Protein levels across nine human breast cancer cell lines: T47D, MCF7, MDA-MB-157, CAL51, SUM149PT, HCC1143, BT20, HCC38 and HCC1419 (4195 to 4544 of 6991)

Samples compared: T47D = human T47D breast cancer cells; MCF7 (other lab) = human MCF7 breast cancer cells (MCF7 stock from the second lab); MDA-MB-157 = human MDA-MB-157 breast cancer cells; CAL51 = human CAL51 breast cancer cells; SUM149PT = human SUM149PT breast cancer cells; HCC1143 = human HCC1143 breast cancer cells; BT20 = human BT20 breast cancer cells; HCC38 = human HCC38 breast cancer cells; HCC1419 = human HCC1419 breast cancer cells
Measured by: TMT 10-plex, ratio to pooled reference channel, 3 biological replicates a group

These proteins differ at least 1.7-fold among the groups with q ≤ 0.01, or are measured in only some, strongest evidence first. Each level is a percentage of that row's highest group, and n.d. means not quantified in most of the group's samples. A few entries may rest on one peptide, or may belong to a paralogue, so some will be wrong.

gene_name	accession	T47D	MCF7 (other lab)	MDA-MB-157	CAL51	SUM149PT	HCC1143	BT20	HCC38	HCC1419
MRRF	Q96E11	100	57	51	71	69	56	56	47	71
MCMBP	Q9BTE3	74	80	76	100	96	93	53	91	48
PRDM10	Q9NQV6	71	78	47	82	69	66	100	48	66
KPNA2	P52292	54	73	75	100	67	75	61	63	49
C16orf87	Q6PH81	28	42	33	100	41	46	43	48	28
SLC34A2	O95436	15	24	30	66	29	100	19	29	18
DLX1	P56177	34	44	100	29	49	34	30	50	70
CFAP36	Q96G28	59	59	100	60	50	42	53	62	60
NDUFB5	O43674	100	63	59	56	65	52	48	46	68
CLPB	Q9H078	53	81	61	53	65	50	62	65	100
NAB2	Q15742	55	100	67	55	45	56	56	65	45
EML4	Q9HC35	49	65	100	79	69	78	85	79	61
BID	P55957	53	56	51	40	66	65	72	100	47
PDE7A	Q13946	56	91	100	61	39	60	57	54	96
IL18R1	Q13478	13	21	20	20	32	100	31	22	14
CPNE3	O75131	95	100	61	64	64	79	50	77	75
TMEM69	Q5SWH9	92	36	42	100	93	41	51	40	72
UBFD1	O14562	98	92	69	61	53	53	58	69	100
UQCRQ	O14949	72	80	53	60	58	62	56	45	100
TRIAP1	O43715	90	86	71	100	65	56	46	52	98
CLPTM1	O96005	60	97	51	71	67	64	78	100	89
RIPOR3	Q96MK2	36	25	19	32	21	25	25	26	100
AFF3	P51826	100	26	37	27	28	31	27	22	38
ERP29	P30040	58	73	49	71	51	71	60	64	100
ZNF587	Q96SQ5	98	100	48	71	49	60	41	77	94
NEK6	Q9HC98	100	49	86	69	34	50	77	43	77
MAP1S	Q66K74	59	50	91	69	78	100	72	55	70
NIPSNAP2	O75323	97	51	91	76	63	76	100	63	67
TMEM205	Q6UW68	45	68	50	46	50	45	43	38	100
SEC61A2	Q9H9S3	46	41	100	75	56	72	36	62	44
HJURP	Q8NCD3	47	54	100	93	85	73	82	65	51
R3HCC1	Q9Y3T6	91	46	63	100	60	74	34	53	72
THAP11	Q96EK4	83	73	50	100	75	47	48	59	47
ATG7	O95352	68	81	87	49	66	69	75	100	88
VRK3	Q8IV63	78	84	48	78	53	79	74	100	99
NRIP1	P48552	48	100	44	67	84	48	61	81	63
CDC42SE2	Q9NRR3	72	100	62	81	60	70	43	88	51
HYOU1	Q9Y4L1	83	65	63	56	72	57	100	75	50
PLEKHO2	Q8TD55	51	47	100	49	55	81	69	73	34
C8orf33	Q9H7E9	73	66	46	52	53	54	76	46	100
ARHGEF12	Q9NZN5	100	59	76	68	59	55	96	51	78
RPS6KB2	Q9UBS0	75	77	55	53	60	72	43	58	100
CEP290	O15078	89	52	70	95	69	75	52	100	55
KIF2C	Q99661	49	59	79	90	100	78	93	96	55
SRSF4	Q08170	56	59	100	80	93	66	64	49	66
TESMIN	Q9Y4I5	86	78	68	36	44	41	45	63	100
ESS2	Q96DF8	47	59	69	69	100	84	67	77	59
BAX	Q07812	52	100	62	100	62	89	86	75	54
ZFP3	Q96NJ6	33	42	38	28	37	52	54	37	100
C17orf75	Q9HAS0	100	55	78	65	70	48	60	67	55
TMTC3	Q6ZXV5	79	64	56	59	50	63	52	71	100
CCDC167	Q9P0B6	100	58	76	97	70	64	52	47	49
PIAS4	Q8N2W9	49	73	43	100	52	51	68	46	59
CBX2	ENSG00000262762	55	57	100	61	48	48	47	54	42
COG6	Q9Y2V7	72	83	54	56	50	50	55	69	100
NFXL1	Q6ZNB6	61	63	72	100	50	85	85	88	86
INPP4A	Q96PE3	46	56	69	68	57	61	100	61	50
SCP2	P22307	78	62	74	54	57	50	61	57	100
RBM26	Q5T8P6	73	51	51	100	71	66	78	82	61
OTUB2	Q96DC9	99	60	77	42	100	98	64	64	67
TSEN2	Q8NCE0	94	70	68	100	45	59	62	91	54
NFIC	P08651	100	75	70	48	57	62	93	63	58
ATP6V1D	Q9Y5K8	100	55	49	60	67	52	56	52	63
CRPPA	A4D126	48	52	55	100	41	57	75	48	79
KANK2	Q63ZY3	56	69	97	100	49	71	80	74	53
UBXN7	O94888	100	58	62	49	68	55	50	65	52
PPIL3	Q9H2H8	86	73	100	56	48	86	79	54	52
CMTR2	Q8IYT2	58	69	47	59	63	52	100	59	62
EHD1	Q9H4M9	100	51	60	54	71	72	76	79	60
HDAC9	Q9UKV0	35	33	40	82	100	56	41	37	48
PIGN	O95427	100	41	36	53	37	90	43	66	70
PPP3CA	Q08209	69	85	70	48	67	87	93	79	100
PPA2	Q9H2U2	100	87	68	63	52	51	54	73	84
CMPK2	Q5EBM0	38	51	94	51	60	56	56	100	49
ZNF516	Q92618	62	100	44	57	78	93	63	71	86
GYS1	P13807	53	55	49	95	50	82	100	76	75
MAP3K1	Q13233	91	64	53	100	44	54	44	64	48
HAT1	O14929	75	80	68	95	100	65	77	88	50
LBHD1	Q9BQE6	100	70	57	70	59	54	46	56	56
STAM	Q92783	78	58	100	51	55	70	82	78	57
AKAP10	O43572	62	57	54	46	49	55	68	45	100
JUN	P05412	42	41	75	35	82	83	100	47	44
ALKBH7	Q9BT30	49	45	100	61	56	41	48	45	73
FYN	P06241	34	42	100	43	47	78	80	44	40
HNRNPUL1	Q9BUJ2	68	83	49	71	69	82	100	80	87
LMNA	P02545	83	52	97	58	83	100	79	99	70
NDUFS1	P28331	63	78	69	74	69	58	49	56	100
TBC1D13	Q9NVG8	52	55	95	100	54	56	72	50	50
SEC24A	O95486	85	77	72	70	50	54	61	81	100
ENSA	O43768	100	84	54	52	46	75	71	55	84
GALK1	P51570	80	100	97	48	52	54	49	51	62
HMG20B	Q9P0W2	100	80	73	54	56	55	54	45	79
ASPM	Q8IZT6	57	56	97	89	100	79	68	70	48
USP22	Q9UPT9	50	64	88	100	71	65	85	63	43
KCTD1	Q719H9	53	38	39	100	56	56	46	90	49
EXD2	Q9NVH0	67	84	52	48	57	62	53	71	100
CYP1A1	P04798	43	42	35	68	64	74	43	100	34
MAD2L1	Q13257	48	64	63	71	100	54	77	70	47
C9orf72	Q96LT7	100	75	47	63	64	71	91	38	62
CD151	P48509	52	48	97	71	74	94	100	83	76
ERCC8	Q13216	55	50	100	66	44	50	41	72	45
MKRN2	Q9H000	76	63	100	74	71	61	71	86	48
CCDC102A	Q96A19	62	47	89	88	53	75	87	100	51
DUS3L	Q96G46	52	47	100	91	73	59	65	70	70
RBL1	P28749	61	67	57	98	81	76	74	100	50
EZH2	Q15910	55	63	57	100	74	69	71	70	48
KIF22	Q14807	51	90	65	100	82	83	71	70	52
CASP7	P55210	100	69	67	47	55	53	46	46	68
XYLB	O75191	56	45	48	52	47	100	63	88	84
LARP4	Q71RC2	62	100	50	87	88	66	71	82	79
RSBN1	Q5VWQ0	48	100	51	68	73	54	100	81	67
PSMD5	Q16401	100	84	50	65	85	84	99	79	81
TTC12	Q9H892	100	45	42	62	47	73	47	57	42
EURL	Q9NYK6	44	44	100	42	71	46	37	65	30
ANGEL1	Q9UNK9	61	87	59	68	53	53	44	100	78
TRAPPC14	Q8WVR3	65	100	71	47	69	45	64	38	78
TRAF6	Q9Y4K3	78	56	54	53	76	100	67	48	60
GOT2	P00505	68	60	52	61	100	55	88	75	90
DDHD2	O94830	52	43	69	70	65	57	62	100	67
SMARCD2	Q92925	67	100	54	49	75	67	70	58	70
ATXN7L3B	Q96GX2	100	75	50	60	40	45	35	57	39
DCUN1D4	Q92564	67	65	84	92	47	100	63	85	61
GNAI2	P04899	51	75	100	53	90	97	71	74	78
CD74	P04233	100	28	38	28	28	32	25	42	31
SLC35B1	P78383	53	75	50	48	46	55	42	43	100
KRTCAP3	Q53RY4	35	100	35	39	74	76	45	61	46
ZNF655	Q8N720	39	32	100	89	89	63	39	64	50
ZNF275	ENSG00000272120	38	100	58	79	69	64	76	64	57
ALKBH5	Q6P6C2	44	76	62	56	54	60	59	46	100
UFL1	O94874	92	77	66	54	62	58	59	52	100
ARK2N	Q96B23	64	62	43	61	78	82	68	100	54
SFXN4	Q6P4A7	69	77	74	100	86	73	43	48	61
XIAP	P98170	45	78	76	68	53	68	100	65	60
ENOSF1	Q7L5Y1	52	71	95	60	96	100	68	78	92
ZBTB1	Q9Y2K1	45	78	59	100	72	76	69	57	55
TMEM33	P57088	52	56	53	71	85	69	82	100	44
DNASE1L1	ENSG00000267993	37	65	100	32	59	53	71	62	55
ZFAND6	Q6FIF0	53	83	44	77	100	78	57	56	49
TAB3	Q8N5C8	63	50	66	42	100	70	96	52	71
RAB11FIP1	Q6WKZ4	89	61	68	57	52	79	53	68	100
ARHGAP5	Q13017	68	51	65	76	64	78	97	100	69
NLRX1	Q86UT6	100	39	46	56	66	45	58	53	41
RABGGTB	P53611	50	60	87	76	100	78	65	87	92
P4HB	P07237	81	71	100	51	64	67	50	67	70
DPP9	Q86TI2	51	61	96	54	74	73	82	71	100
POLE	Q07864	74	92	56	100	59	88	52	73	57
CBL	P22681	70	61	80	63	100	83	96	70	48
PRR14	Q9BWN1	91	75	64	53	45	100	54	62	65
STK4	Q13043	62	51	50	63	50	56	89	100	59
ZNF800	Q2TB10	63	83	53	81	100	60	89	45	71
RILPL2	Q969X0	78	44	79	47	100	61	40	77	49
GNPTAB	Q3T906	81	91	56	53	50	68	77	78	100
PHKB	Q93100	86	67	51	66	86	84	96	86	100
AMOTL1	Q8IY63	44	44	57	44	72	48	100	55	62
KDM3A	Q9Y4C1	47	80	90	89	99	100	66	87	83
MARVELD2	Q8N4S9	100	93	41	44	61	56	74	63	75
PHLPP2	Q6ZVD8	42	56	54	48	48	42	100	82	46
ADH5	P11766	82	77	100	95	82	75	50	93	79
C2CD5	Q86YS7	100	71	48	63	79	73	56	64	79
BCAT2	O15382	70	94	45	54	48	75	70	67	100
RIPK1	Q13546	100	98	89	64	78	61	52	98	85
RAB14	P61106	94	86	49	64	80	77	90	77	100
LACTB2	Q53H82	100	65	80	57	78	75	66	93	44
SETMAR	Q53H47	55	64	75	67	47	63	53	100	75
RAB4A	P20338	72	71	100	73	49	61	63	56	87
BRWD1	Q9NSI6	75	100	52	45	78	52	51	47	71
TMEM126A	Q9H061	100	54	70	43	65	46	44	41	42
MICU2	Q8IYU8	70	100	51	83	64	75	67	60	91
WDR5B	Q86VZ2	100	79	52	48	46	55	51	67	65
ENGASE	Q8NFI3	46	54	100	49	88	46	50	47	73
PDS5A	Q29RF7	57	72	53	100	63	61	50	68	59
PNPLA8	Q9NP80	82	100	59	51	95	73	87	46	98
WWC1	Q8IX03	88	64	51	72	99	53	100	52	62
KDM5C	P41229	85	73	85	100	83	52	61	48	70
SMC2	O95347	78	67	64	100	83	86	93	71	51
CLIC1	O00299	50	66	89	76	88	100	88	77	70
JMJD6	Q6NYC1	76	49	100	60	60	49	54	61	68
ASPSCR1	Q9BZE9	57	51	100	49	57	57	55	54	54
WNK1	Q9H4A3	100	51	57	57	63	64	74	62	52
KIF20B	Q96Q89	93	66	74	100	77	78	58	73	51
ATE1	O95260	73	68	58	100	68	82	48	75	80
CETN3	O15182	100	96	65	85	71	71	60	50	53
MDM2	Q00987	65	100	43	89	55	67	54	54	59
PCM1	Q15154	81	64	52	100	60	55	52	69	87
NFKBIA	P25963	66	98	59	50	37	46	50	100	56
CRYBG2	Q8N1P7	67	34	37	59	55	38	100	37	46
UNC119	Q13432	100	81	82	86	67	63	46	79	74
GCLC	P48506	73	74	64	52	51	70	100	87	67
NDUFS5	O43920	85	74	61	68	73	60	44	58	100
CS	O75390	100	71	73	55	52	81	52	62	81
KYAT3	Q6YP21	100	56	90	85	93	57	54	80	96
BECN1	Q14457	98	62	61	52	87	71	67	100	75
TTC3	P53804	66	62	100	70	74	57	54	50	98
VDAC3	Q9Y277	98	51	78	75	100	68	71	76	90
ARNT	P27540	82	100	70	71	65	79	64	77	46
KMT5C	Q86Y97	81	93	100	55	53	51	49	44	91
PSME4	Q14997	51	60	77	67	91	74	86	100	70
OGFRL1	Q5TC84	47	42	44	78	55	87	42	100	58
SMO	Q99835	49	25	100	62	64	38	27	43	65
SRGAP1	Q7Z6B7	47	89	66	86	78	100	96	78	59
MSH6	P52701	67	78	84	100	88	85	81	85	50
NADK2	Q4G0N4	68	54	80	62	47	51	86	47	100
EIF2AK1	Q9BQI3	100	71	52	51	47	40	40	43	71
KBTBD4	Q9NVX7	100	66	56	68	48	54	49	59	50
WRN	Q14191	45	45	56	100	59	54	44	54	53
MVD	P53602	99	100	53	61	97	97	92	82	62
AAMP	Q13685	78	64	76	85	51	58	63	100	57
HM13	Q8TCT9	56	66	78	51	59	68	79	100	82
GARS1	P41250	100	60	97	66	64	56	76	53	98
DENND1B	Q6P3S1	57	54	64	40	80	40	100	74	82
AKTIP	Q9H8T0	100	72	40	81	73	73	83	93	89
LYAR	Q9NX58	72	67	67	100	90	74	77	78	49
TMEM87B	Q96K49	70	92	59	46	63	47	100	73	80
MYO1C	O00159	72	51	66	52	74	77	100	54	64
NPNT	Q6UXI9	28	57	100	39	47	43	28	52	37
NHLRC3	Q5JS37	53	65	43	51	56	51	98	65	100
SUCLA2	Q9P2R7	63	68	50	100	57	69	70	73	76
TOR3A	Q9H497	100	93	56	75	46	44	68	64	53
SLC19A1	P41440	57	100	89	85	68	84	63	58	45
NECTIN2	Q92692	69	68	60	100	52	88	53	76	84
ATP6V1E1	P36543	100	53	54	56	73	63	56	71	98
SCYL3	Q8IZE3	72	57	43	41	46	41	49	49	100
GPI	P06744	51	88	100	62	72	65	86	77	84
MYL6B	P14649	64	50	100	78	67	76	97	86	77
MICAL1	Q8TDZ2	53	57	100	70	55	88	100	56	53
CGGBP1	Q9UFW8	68	92	70	97	65	100	54	53	55
KMT2A	Q03164	79	89	72	69	99	100	89	81	51
SORD	Q00796	100	76	58	64	96	80	49	89	82
PPM1F	P49593	56	37	97	67	55	81	50	100	58
HYKK	A2RU49	93	63	47	42	60	51	44	48	100
TARBP1	Q13395	52	52	84	69	100	92	69	67	75
IDUA	P35475	71	100	87	49	50	52	57	49	94
RNF25	Q96BH1	59	70	100	62	47	49	62	88	58
ZNF292	O60281	54	80	79	100	76	68	57	49	62
MTCH2	Q9Y6C9	100	82	62	51	76	63	57	60	85
GSTA4	O15217	32	46	98	100	44	42	40	50	69
UIMC1	Q96RL1	71	88	90	84	100	74	68	48	64
CLCN6	P51797	38	40	100	50	68	47	37	56	47
ZBTB5	O15062	77	59	100	79	60	57	69	36	48
ARHGAP24	Q8N264	27	64	52	100	67	62	41	36	68
RANBP1	P43487	51	62	68	79	69	100	66	86	53
PATZ1	Q9HBE1	50	100	59	91	53	97	59	52	96
AMDHD2	Q9Y303	82	42	57	44	47	37	44	38	100
ARMC10	Q8N2F6	49	100	52	58	75	57	51	48	65
GMPPB	Q9Y5P6	70	69	52	59	68	55	70	51	100
KNOP1	Q1ED39	81	100	57	81	59	51	61	72	67
KAT6B	Q8WYB5	46	100	52	65	45	60	54	54	79
SGSM2	O43147	53	63	44	45	45	58	52	44	100
ASL	P04424	64	68	60	43	45	59	64	51	100
SMC6	Q96SB8	60	100	64	84	89	69	62	53	50
UNG	P13051	83	89	53	70	48	65	49	100	83
ADARB1	P78563	51	93	69	45	46	100	53	47	63
DPY19L3	Q6ZPD9	61	94	100	84	43	57	47	40	99
PLEKHA8	Q96JA3	54	42	100	72	45	38	62	44	68
TDP1	Q9NUW8	85	88	89	100	74	73	50	70	65
SPRYD4	Q8WW59	92	68	53	48	52	56	61	55	100
RPAIN	Q86UA6	89	92	100	82	95	84	75	40	70
SLC35F2	Q8IXU6	68	44	61	44	60	71	76	100	44
ANKRD27	Q96NW4	49	80	100	63	71	90	93	83	97
VSIR	Q9H7M9	37	41	71	59	69	100	91	82	40
TUSC3	Q13454	66	100	64	81	40	43	41	39	37
PSRC1	Q6PGN9	47	63	88	100	90	72	98	100	50
RPS6KA1	Q15418	58	52	70	82	91	93	63	73	100
LIMS1	P48059	44	51	65	82	60	100	78	59	62
PRR12	Q9ULL5	59	87	52	92	68	88	100	71	93
SLC44A2	Q8IWA5	82	82	52	48	61	92	84	75	100
MON2	Q7Z3U7	100	73	65	61	51	59	55	71	80
EYA3	Q99504	41	52	47	78	100	52	50	42	40
PUS7	Q96PZ0	55	93	70	99	100	68	79	80	53
MMS19	Q96T76	100	68	74	74	68	80	50	63	55
C4orf33	Q8N1A6	100	46	63	70	32	45	41	73	56
ZMYM3	Q14202	64	100	56	85	51	93	53	62	57
MAPK11	Q15759	90	40	57	46	60	71	44	39	100
AP1G1	O43747	82	83	53	56	62	56	93	63	100
ARHGAP42	A6NI28	34	34	100	40	88	87	65	52	46
PODXL2	Q9NZ53	58	99	100	63	51	67	46	45	45
NF2	P35240	48	48	96	52	59	100	88	68	74
UBL3	O95164	93	79	46	46	36	36	100	38	58
PDE12	Q6L8Q7	70	62	48	79	59	58	73	55	100
SNX4	O95219	60	79	100	83	61	76	75	90	51
RHBDD2	Q6NTF9	83	100	73	54	53	36	46	45	72
APAF1	O14727	69	52	80	96	100	52	90	56	75
ZNF384	Q8TF68	37	67	44	83	84	82	100	61	80
SDAD1	Q9NVU7	74	73	65	89	100	68	68	76	50
AHCY	P23526	82	53	61	66	58	88	97	85	100
MESD	Q14696	58	100	59	67	51	56	73	75	55
CCS	O14618	94	100	65	51	52	74	63	60	83
OGFOD1	Q8N543	69	74	68	80	68	59	93	100	51
MAP3K6	O95382	49	60	74	56	87	100	94	67	73
CLCN5	P51795	46	56	93	100	47	48	65	46	60
PARP16	Q8N5Y8	79	100	75	68	54	59	65	46	80
NUDT16L1	Q9BRJ7	72	83	80	70	48	45	49	77	100
KCTD2	Q14681	62	37	100	55	36	43	27	34	45
FBXL16	Q8N461	26	100	95	15	30	23	62	13	22
SDK1	Q7Z5N4	22	99	100	33	33	31	32	24	30
SLK	Q9H2G2	54	57	61	76	70	91	53	69	100
TMEM237	Q96Q45	80	68	100	74	66	62	92	81	46
SLC25A19	Q9HC21	100	59	57	52	59	76	51	60	81
GRPR	P30550	100	28	47	45	29	38	30	42	53
MAPK3	P27361	61	88	46	48	46	60	59	63	100
DDX24	Q9GZR7	77	84	100	78	70	60	57	96	52
ZNF770	Q6IQ21	65	58	49	100	94	63	66	48	37
COPG2	Q9UBF2	66	80	56	100	48	61	67	63	55
PWWP2B	Q6NUJ5	74	86	42	47	56	53	53	100	74
SLC25A15	Q9Y619	57	100	47	68	71	66	81	69	56
FN3KRP	Q9HA64	100	51	71	56	92	59	61	64	63
PGRMC1	O00264	52	74	53	56	61	97	98	86	100
RNF26	Q9BY78	50	50	65	42	100	62	61	40	30
ALDH18A1	P54886	92	84	80	91	71	59	52	67	100
NADSYN1	Q6IA69	59	100	59	55	72	55	48	48	68
PIK3C2A	O00443	58	62	54	82	65	53	100	92	87
CIT	O14578	64	69	62	62	65	100	74	89	51
DHODH	Q02127	73	67	48	54	86	61	100	58	63
GTF2E2	P29084	66	70	54	100	81	63	51	67	63
PTDSS1	P48651	51	54	81	52	61	44	60	100	58
M6PR	P20645	53	82	55	73	94	70	100	89	85
MAP2K2	P36507	49	65	55	56	53	70	100	69	69
MAN2A1	Q16706	95	100	53	68	56	51	89	67	65
ELOVL7	A1L3X0	53	63	30	100	53	46	64	68	59
WDR41	Q9HAD4	61	51	61	67	48	41	100	70	50
PRR15L	Q9BU68	38	50	22	25	29	42	34	34	100
COX7B	ENSG00000269083	88	100	47	75	94	61	54	51	88
KIFAP3	Q92845	83	60	73	50	59	82	71	100	81
DYRK1B	Q9Y463	48	70	35	21	20	44	29	27	100
RTTN	Q86VV8	56	44	55	83	61	80	57	100	56
VAPA	Q9P0L0	57	59	86	52	81	100	81	84	78
BCL9L	Q86UU0	74	100	57	60	98	71	96	81	54
FYTTD1	Q96QD9	100	92	55	53	44	51	81	57	70
ERICH1	Q86X53	46	59	47	100	94	80	55	55	47
CHST3	Q7LGC8	38	38	73	100	70	73	64	65	39
LMF2	Q9BU23	51	46	84	67	66	78	56	100	61
RYBP	Q8N488	49	59	37	53	53	44	100	48	87
H1-5	P16401	69	100	62	74	70	61	60	50	79
SNF8	Q96H20	69	77	57	86	56	50	78	73	100
ATP5MK	Q96IX5	100	88	62	90	78	68	53	56	93
TMEM223	A0PJW6	100	63	53	57	98	45	61	50	53
RNF130	Q86XS8	41	59	100	41	66	53	37	35	37
LIG4	P49917	85	50	84	100	79	96	71	59	52
TRIP12	Q14669	53	61	84	62	54	53	76	100	64
MRTFB	Q9ULH7	93	100	74	71	58	52	62	83	74
LRRC42	Q9Y546	58	63	63	96	100	79	90	57	48
MYBL1	P10243	39	48	83	43	36	100	39	72	45
NDRG3	Q9UGV2	96	50	88	69	60	62	97	78	100
LMBRD2	Q68DH5	82	73	64	52	43	61	96	62	100
GID4	Q8IVV7	50	48	78	80	74	70	77	55	100
MPP1	ENSG00000269326	38	29	100	37	64	50	59	65	35
STRADA	Q7RTN6	55	100	71	59	36	70	43	65	63
TMEM50A	O95807	36	58	71	33	100	66	66	57	52
DDX18	Q9NVP1	67	80	60	100	69	81	83	98	52
ERGIC2	Q96RQ1	100	67	50	57	58	53	79	76	98